# Cardiolipins, coenzyme Q and dolichols in human liver across stages of nonalcoholic fatty liver disease

Liver biopsy tissue was taken during surgery from patients whose histology showed a normal liver, simple steatosis, nonalcoholic steatohepatitis (NASH) or cirrhosis. A targeted assay measured cardiolipins, the signature phospholipids of the inner mitochondrial membrane, the electron carriers coenzyme Q9 and Q10, and dolichols, long polyisoprenoid lipids that carry sugar chains during protein N-glycosylation. The stages form the spectrum of fatty liver disease, from fat accumulation through inflammation to scarring.

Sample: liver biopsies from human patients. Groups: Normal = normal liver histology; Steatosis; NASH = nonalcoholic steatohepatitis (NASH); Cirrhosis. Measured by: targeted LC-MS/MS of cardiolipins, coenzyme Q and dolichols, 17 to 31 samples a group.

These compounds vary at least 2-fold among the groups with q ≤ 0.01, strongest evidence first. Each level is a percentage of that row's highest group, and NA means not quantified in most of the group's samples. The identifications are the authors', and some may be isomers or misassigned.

Compound	Normal	Steatosis	NASH	Cirrhosis
Dolichol-20	100	93	82	24
Dolichol-19	100	83	84	35
Dolichol-17	100	80	83	39
Dolichol-18	100	76	81	47
CL 74:7	100	93	91	48
CL 74:8	100	87	88	49

All four dolichols are highest in histologically normal liver, somewhat lower and broadly similar in steatosis and NASH, and fall to roughly a quarter to a half of the normal level in cirrhosis. The cardiolipins CL 74:7 and 74:8 stay fairly similar from normal liver through NASH, then fall by about half in cirrhosis. Cirrhotic tissue contains much scar tissue and fewer hepatocytes per milligram, which may account for part of the drop in that group.